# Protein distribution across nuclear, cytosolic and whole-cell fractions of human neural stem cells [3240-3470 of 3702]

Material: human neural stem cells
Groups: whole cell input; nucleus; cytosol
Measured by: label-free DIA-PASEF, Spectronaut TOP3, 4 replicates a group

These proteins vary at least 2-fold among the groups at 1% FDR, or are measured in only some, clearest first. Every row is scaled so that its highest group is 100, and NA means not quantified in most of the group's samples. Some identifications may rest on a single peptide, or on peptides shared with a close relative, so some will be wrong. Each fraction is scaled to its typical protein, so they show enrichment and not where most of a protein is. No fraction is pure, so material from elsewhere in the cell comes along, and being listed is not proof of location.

ASH2L: whole cell input = 47, nucleus = 100, cytosol = 46
LRBA: whole cell input = 92, nucleus = 44, cytosol = 100
RAVER2: whole cell input = 85, nucleus = 48, cytosol = 100
ZNF276: whole cell input = 50, nucleus = 100, cytosol = 38
EXOC6B: whole cell input = 91, nucleus = 42, cytosol = 100
PRKAG1: whole cell input = 92, nucleus = 45, cytosol = 100
STAMBP: whole cell input = 100, nucleus = 50, cytosol = 100
LTBP1: whole cell input = 38, nucleus = 100, cytosol = 43
AGFG2: whole cell input = 98, nucleus = 42, cytosol = 100
PLPP1: whole cell input = 55, nucleus = 100, cytosol = 45
B3GALNT2: whole cell input = 65, nucleus = 100, cytosol = 47
IGSF9: whole cell input = 46, nucleus = 100, cytosol = 44
PRKAA1: whole cell input = 77, nucleus = 46, cytosol = 100
CADM3: whole cell input = 58, nucleus = 100, cytosol = 36
VMP1: whole cell input = 62, nucleus = 100, cytosol = 48
EIF3C: whole cell input = 93, nucleus = 40, cytosol = 100
PROS1: whole cell input = 37, nucleus = 100, cytosol = 38
RTRAF: whole cell input = 55, nucleus = 100, cytosol = 49
CHIC2: whole cell input = 59, nucleus = 100, cytosol = 45
DIXDC1: whole cell input = 62, nucleus = 100, cytosol = 49
BRSK1: whole cell input = 58, nucleus = 100, cytosol = 42
CNNM3: whole cell input = 62, nucleus = 100, cytosol = 48
DCAF16: whole cell input = 77, nucleus = 48, cytosol = 100
PAWR: whole cell input = 58, nucleus = 100, cytosol = 40
NUAK2: whole cell input = 56, nucleus = 100, cytosol = 42
CCDC71: whole cell input = 45, nucleus = 39, cytosol = 100
ARID5B: whole cell input = 37, nucleus = 100, cytosol = NA
C1orf52: whole cell input = 47, nucleus = 100, cytosol = 50
RNPEPL1: whole cell input = 76, nucleus = 46, cytosol = 100
GOLPH3L: whole cell input = 100, nucleus = 46, cytosol = 96
GARRE1: whole cell input = 83, nucleus = 47, cytosol = 100
REEP5: whole cell input = 100, nucleus = 44, cytosol = 95
URB2: whole cell input = 54, nucleus = 100, cytosol = 38
WIPF2: whole cell input = 89, nucleus = 40, cytosol = 100
ADGRA3: whole cell input = 58, nucleus = 100, cytosol = 48
SSB: whole cell input = 89, nucleus = 44, cytosol = 100
IGBP1: whole cell input = 92, nucleus = 43, cytosol = 100
TMEM132A: whole cell input = 59, nucleus = 100, cytosol = 50
RETSAT: whole cell input = 50, nucleus = 100, cytosol = 44
BCAR1: whole cell input = 88, nucleus = 44, cytosol = 100
SLC7A5: whole cell input = 62, nucleus = 100, cytosol = 47
VPS36: whole cell input = 83, nucleus = 47, cytosol = 100
BAX: whole cell input = 89, nucleus = 49, cytosol = 100
HTRA1: whole cell input = 45, nucleus = 100, cytosol = 43
CPNE2: whole cell input = 95, nucleus = 43, cytosol = 100
TOR1A: whole cell input = 100, nucleus = 43, cytosol = 99
THOC3: whole cell input = 42, nucleus = 100, cytosol = 49
SKIC3: whole cell input = 55, nucleus = 43, cytosol = 100
RABAC1: whole cell input = 100, nucleus = 44, cytosol = 89
ICMT: whole cell input = 76, nucleus = 100, cytosol = 43
ZMAT3: whole cell input = 37, nucleus = 100, cytosol = 47
CSNK1A1: whole cell input = 49, nucleus = 100, cytosol = 48
DNM1L: whole cell input = 90, nucleus = 44, cytosol = 100
RAP2C: whole cell input = 47, nucleus = 100, cytosol = 51
C2orf69: whole cell input = 84, nucleus = 40, cytosol = 100
RPL37: whole cell input = 74, nucleus = 40, cytosol = 100
PRDX4: whole cell input = 88, nucleus = 40, cytosol = 100
TBC1D4: whole cell input = 86, nucleus = 41, cytosol = 100
UPRT: whole cell input = 74, nucleus = 40, cytosol = 100
DPP7: whole cell input = 95, nucleus = 44, cytosol = 100
KDM5D: whole cell input = 54, nucleus = 100, cytosol = 43
AARSD1: whole cell input = 99, nucleus = 46, cytosol = 100
CORO1C: whole cell input = 47, nucleus = 100, cytosol = 66
PIAS1: whole cell input = 65, nucleus = 100, cytosol = 42
CCDC167: whole cell input = 59, nucleus = 100, cytosol = 41
SHROOM2: whole cell input = 59, nucleus = 100, cytosol = 43
VHL: whole cell input = 86, nucleus = 40, cytosol = 100
CWF19L2: whole cell input = 59, nucleus = 100, cytosol = 49
ATP2B4: whole cell input = 65, nucleus = 100, cytosol = 40
TSPAN4: whole cell input = 45, nucleus = 100, cytosol = 38
OSGEPL1: whole cell input = 83, nucleus = 50, cytosol = 100
FOXJ2: whole cell input = 53, nucleus = 100, cytosol = 44
SKIC2: whole cell input = 92, nucleus = 47, cytosol = 100
ATP5IF1: whole cell input = 100, nucleus = 41, cytosol = 58
PPP1R12B: whole cell input = 47, nucleus = 100, cytosol = 45
FBXO21: whole cell input = 90, nucleus = 46, cytosol = 100
NDRG4: whole cell input = 81, nucleus = 44, cytosol = 100
ARL13B: whole cell input = 61, nucleus = 100, cytosol = 46
THAP12: whole cell input = 90, nucleus = 46, cytosol = 100
PIGU: whole cell input = 61, nucleus = 100, cytosol = 45
HCFC1: whole cell input = 48, nucleus = 100, cytosol = 45
MED20: whole cell input = 94, nucleus = 47, cytosol = 100
TYRO3: whole cell input = 57, nucleus = 100, cytosol = 50
SUMF2: whole cell input = 91, nucleus = 44, cytosol = 100
SNRNP48: whole cell input = 49, nucleus = 100, cytosol = 49
ABHD12: whole cell input = 75, nucleus = 100, cytosol = 47
CSK: whole cell input = 92, nucleus = 45, cytosol = 100
UBE2D2: whole cell input = 100, nucleus = 42, cytosol = 74
NUP43: whole cell input = 56, nucleus = 100, cytosol = 47
CACYBP: whole cell input = 88, nucleus = 49, cytosol = 100
CNOT4: whole cell input = 84, nucleus = 46, cytosol = 100
KTI12: whole cell input = 74, nucleus = 48, cytosol = 100
MAD2L1: whole cell input = 97, nucleus = 47, cytosol = 100
MAGI1: whole cell input = 42, nucleus = 100, cytosol = 39
SLC23A2: whole cell input = 62, nucleus = 100, cytosol = 40
MESD: whole cell input = 92, nucleus = 43, cytosol = 100
IP6K1: whole cell input = 87, nucleus = 41, cytosol = 100
SMAP2: whole cell input = 85, nucleus = 42, cytosol = 100
SLC1A4: whole cell input = 55, nucleus = 100, cytosol = 37
POLR2D: whole cell input = 45, nucleus = 100, cytosol = 44
VPS4B: whole cell input = 85, nucleus = 44, cytosol = 100
EAF1: whole cell input = 55, nucleus = 100, cytosol = 38
ROGDI: whole cell input = 85, nucleus = 48, cytosol = 100
POLG: whole cell input = 49, nucleus = 100, cytosol = 44
PUS1: whole cell input = 84, nucleus = 44, cytosol = 100
DCP2: whole cell input = 90, nucleus = 48, cytosol = 100
HDAC4: whole cell input = 90, nucleus = 45, cytosol = 100
ARMH3: whole cell input = 87, nucleus = 47, cytosol = 100
HVCN1: whole cell input = 59, nucleus = 100, cytosol = 46
SLC2A3: whole cell input = 67, nucleus = 100, cytosol = 37
CYRIB: whole cell input = 100, nucleus = 45, cytosol = 98
EIF4G3: whole cell input = 87, nucleus = 43, cytosol = 100
COL6A1: whole cell input = 84, nucleus = 48, cytosol = 100
NACC1: whole cell input = 53, nucleus = 100, cytosol = 43
PRKG1: whole cell input = 39, nucleus = 100, cytosol = 51
NSD1: whole cell input = 41, nucleus = 100, cytosol = 44
NUP205: whole cell input = 61, nucleus = 100, cytosol = 45
NPTN: whole cell input = 52, nucleus = 100, cytosol = 42
NUCB1: whole cell input = 93, nucleus = 39, cytosol = 100
KANSL1L: whole cell input = 41, nucleus = 100, cytosol = NA
STX4: whole cell input = 85, nucleus = 100, cytosol = 46
PRR3: whole cell input = 81, nucleus = 100, cytosol = 49
CHEK2: whole cell input = 82, nucleus = 49, cytosol = 100
DHCR24: whole cell input = 64, nucleus = 100, cytosol = 46
AKAP9: whole cell input = 84, nucleus = 46, cytosol = 100
OSBPL2: whole cell input = 86, nucleus = 48, cytosol = 100
WFIKKN1: whole cell input = 80, nucleus = 42, cytosol = 100
DNAAF10: whole cell input = 83, nucleus = 48, cytosol = 100
UBR7: whole cell input = 82, nucleus = 43, cytosol = 100
PSMD8: whole cell input = 91, nucleus = 49, cytosol = 100
GPRC5C: whole cell input = 65, nucleus = 100, cytosol = 49
GOLGA1: whole cell input = 75, nucleus = 43, cytosol = 100
ZMAT5: whole cell input = 52, nucleus = 100, cytosol = 44
TBP: whole cell input = 54, nucleus = 100, cytosol = 45
STARD7: whole cell input = 81, nucleus = 46, cytosol = 100
SETD1B: whole cell input = 38, nucleus = 100, cytosol = 46
NUP153: whole cell input = 65, nucleus = 100, cytosol = 40
CHMP4A: whole cell input = 91, nucleus = 45, cytosol = 100
ARL6IP5: whole cell input = 57, nucleus = 100, cytosol = 41
TSEN15: whole cell input = 77, nucleus = 50, cytosol = 100
SQOR: whole cell input = 41, nucleus = 100, cytosol = 41
C1orf43: whole cell input = 62, nucleus = 100, cytosol = 49
VPS25: whole cell input = 99, nucleus = 46, cytosol = 100
ZNF675: whole cell input = 42, nucleus = 100, cytosol = 41
PRRC2A: whole cell input = 93, nucleus = 47, cytosol = 100
GIGYF2: whole cell input = 97, nucleus = 50, cytosol = 100
DUT: whole cell input = 83, nucleus = 43, cytosol = 100
ARL6IP1: whole cell input = 80, nucleus = 45, cytosol = 100
ATP6V1C1: whole cell input = 90, nucleus = 44, cytosol = 100
SURF2: whole cell input = 86, nucleus = 46, cytosol = 100
KIFBP: whole cell input = 79, nucleus = 42, cytosol = 100
ECD: whole cell input = 100, nucleus = 46, cytosol = 90
CAST: whole cell input = 89, nucleus = 42, cytosol = 100
CENPQ: whole cell input = 46, nucleus = 100, cytosol = 44
MTBP: whole cell input = 52, nucleus = 100, cytosol = 43
AAK1: whole cell input = 83, nucleus = 47, cytosol = 100
HACD3: whole cell input = 79, nucleus = 100, cytosol = 48
RNF114: whole cell input = 80, nucleus = 44, cytosol = 100
SEC24C: whole cell input = 88, nucleus = 47, cytosol = 100
CCT5: whole cell input = 100, nucleus = 48, cytosol = 100
CCDC91: whole cell input = 78, nucleus = 41, cytosol = 100
RBM18: whole cell input = 51, nucleus = 100, cytosol = 39
CYHR1: whole cell input = 85, nucleus = 50, cytosol = 100
MMAA: whole cell input = 100, nucleus = 45, cytosol = 90
ADAT1: whole cell input = 40, nucleus = 100, cytosol = 42
ATXN2L: whole cell input = 92, nucleus = 43, cytosol = 100
TMEM185B: whole cell input = 48, nucleus = 100, cytosol = 44
OCLN: whole cell input = 47, nucleus = 100, cytosol = 44
MYBBP1A: whole cell input = 48, nucleus = 100, cytosol = 45
SLC44A4: whole cell input = 93, nucleus = 41, cytosol = 100
NAIF1: whole cell input = 40, nucleus = 100, cytosol = NA
SMTN: whole cell input = 50, nucleus = 100, cytosol = 45
MRPL34: whole cell input = 100, nucleus = 44, cytosol = 87
SPDL1: whole cell input = 85, nucleus = 45, cytosol = 100
RAD1: whole cell input = 85, nucleus = 43, cytosol = 100
BORCS6: whole cell input = 82, nucleus = 40, cytosol = 100
PTK2: whole cell input = 82, nucleus = 48, cytosol = 100
UBE2E2: whole cell input = 76, nucleus = 41, cytosol = 100
B4GALT4: whole cell input = 94, nucleus = 45, cytosol = 100
HHAT: whole cell input = 46, nucleus = 100, cytosol = 41
GOLPH3: whole cell input = 88, nucleus = 45, cytosol = 100
HACL1: whole cell input = 88, nucleus = 46, cytosol = 100
CFAP410: whole cell input = 72, nucleus = 48, cytosol = 100
FTH1: whole cell input = 100, nucleus = 46, cytosol = 94
EIF2AK4: whole cell input = 87, nucleus = 47, cytosol = 100
TXNL1: whole cell input = 87, nucleus = 43, cytosol = 100
VKORC1L1: whole cell input = 80, nucleus = 100, cytosol = 45
SLC12A7: whole cell input = 62, nucleus = 100, cytosol = 41
CHD8: whole cell input = 49, nucleus = 100, cytosol = 43
RESF1: whole cell input = 45, nucleus = 100, cytosol = 44
TMEM94: whole cell input = 53, nucleus = 100, cytosol = 47
CUL2: whole cell input = 92, nucleus = 45, cytosol = 100
ZNF184: whole cell input = 57, nucleus = 100, cytosol = 48
CD200: whole cell input = 58, nucleus = 100, cytosol = 45
ZCCHC3: whole cell input = 92, nucleus = 46, cytosol = 100
PRMT7: whole cell input = 97, nucleus = 42, cytosol = 100
H1-1: whole cell input = 45, nucleus = 100, cytosol = 42
MEF2D: whole cell input = 61, nucleus = 100, cytosol = 40
TMEM67: whole cell input = 47, nucleus = 100, cytosol = 47
GTF3C1: whole cell input = 48, nucleus = 100, cytosol = 48
ROBO1: whole cell input = 80, nucleus = 46, cytosol = 100
ISG20L2: whole cell input = 47, nucleus = 100, cytosol = 46
POLL: whole cell input = 52, nucleus = 100, cytosol = 47
ANKRD12: whole cell input = 47, nucleus = 100, cytosol = 43
NDUFB7: whole cell input = 100, nucleus = 46, cytosol = 80
STAT2: whole cell input = 90, nucleus = 48, cytosol = 100
AMBRA1: whole cell input = 84, nucleus = 46, cytosol = 100
KCNN3: whole cell input = 44, nucleus = 100, cytosol = 43
CEP350: whole cell input = 50, nucleus = 100, cytosol = 48
FLOT2: whole cell input = 51, nucleus = 100, cytosol = 47
RNF31: whole cell input = 81, nucleus = 45, cytosol = 100
SEPTIN6: whole cell input = 89, nucleus = 40, cytosol = 100
SLC19A1: whole cell input = 66, nucleus = 100, cytosol = 44
TRIM33: whole cell input = 57, nucleus = 100, cytosol = 43
CD320: whole cell input = 59, nucleus = 100, cytosol = 50
COTL1: whole cell input = 100, nucleus = 44, cytosol = 84
REST: whole cell input = 42, nucleus = 100, cytosol = 45
DNAL1: whole cell input = 81, nucleus = 42, cytosol = 100
BRPF1: whole cell input = 50, nucleus = 100, cytosol = 41
FANCG: whole cell input = 76, nucleus = 48, cytosol = 100
SEH1L: whole cell input = 54, nucleus = 100, cytosol = 47
GOLIM4: whole cell input = 87, nucleus = 48, cytosol = 100
ACTG1: whole cell input = 61, nucleus = 100, cytosol = 44
MYO5A: whole cell input = 69, nucleus = 100, cytosol = 50
ZER1: whole cell input = 80, nucleus = 48, cytosol = 100
KLHL26: whole cell input = 75, nucleus = 45, cytosol = 100
P4HA1: whole cell input = 88, nucleus = 46, cytosol = 100
METTL26: whole cell input = 90, nucleus = 43, cytosol = 100
TMEM47: whole cell input = 64, nucleus = 100, cytosol = 48
CAPG: whole cell input = 84, nucleus = 42, cytosol = 100
CEP97: whole cell input = 82, nucleus = 49, cytosol = 100